Metabolic enzyme levels in human TIG-3 fibroblasts and their immortalized, c-Myc- and H-RAS-transformed derivatives

TIG-3 is a normal human diploid lung fibroblast strain. A derived line (TS) was immortalized with telomerase (hTERT) and SV40 large and small T antigens, which inactivate p53 and RB and relieve the controls on proliferation. That line was then transformed either with the c-Myc oncogene or with constitutively active H-RAS G12V. Metabolic enzymes in the four cell types were quantified by targeted MRM against heavy-labelled recombinant protein standards.

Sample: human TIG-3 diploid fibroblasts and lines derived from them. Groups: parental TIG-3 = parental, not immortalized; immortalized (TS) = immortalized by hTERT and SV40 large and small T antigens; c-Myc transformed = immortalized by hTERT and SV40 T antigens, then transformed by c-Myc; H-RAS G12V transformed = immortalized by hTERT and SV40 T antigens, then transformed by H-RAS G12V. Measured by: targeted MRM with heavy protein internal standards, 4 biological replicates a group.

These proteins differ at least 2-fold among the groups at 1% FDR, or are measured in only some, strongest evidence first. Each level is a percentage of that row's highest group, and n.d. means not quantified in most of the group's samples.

symbol	description	parental TIG-3	immortalized (TS)	c-Myc transformed	H-RAS G12V transformed
IDH2	Isocitrate dehydrogenase [NADP], mitochondrial	100	99	22	45
DUT	Deoxyuridine 5'-triphosphate nucleotidohydrolase, mitochondrial	30	70	100	72
GBA	glucosidase, beta, acid	100	55	36	56
PDE1C	Dual specificity calcium/calmodulin-dependent 3',5'-cyclic nucleotide phosphodiesterase 1C	9	100	22	32
FTH1	Ferritin heavy chain	56	36	28	100
RRM2B	Ribonucleoside-diphosphate reductase subunit M2 B	100	66	18	34
ARSA	Arylsulfatase A	100	54	28	35
POLD3	DNA polymerase delta subunit 3	29	100	88	99
SORD	Sorbitol dehydrogenase	49	42	100	62
PRPS1	Ribose-phosphate pyrophosphokinase 1	55	41	100	34
NAPRT1	nicotinate phosphoribosyltransferase domain containing 1	41	100	n.d.	95
CTH	Cystathionine gamma-lyase	39	25	100	32
PSPH	Phosphoserine phosphatase	86	59	40	100
POLD2	DNA polymerase delta subunit 2	45	100	95	78

The DNA replication proteins DUT, POLD2 and POLD3 are lowest in the parental fibroblasts and higher in all three derived lines, which fits faster proliferation once SV40 T antigens release E2F-driven genes. The p53 target RRM2B and the lysosomal enzymes GBA and ARSA are highest in the parental cells, while PRPS1 and CTH peak in the c-Myc line. This is a small targeted panel of metabolic enzymes, and each derived group is a single engineered line, so some differences may reflect that particular line.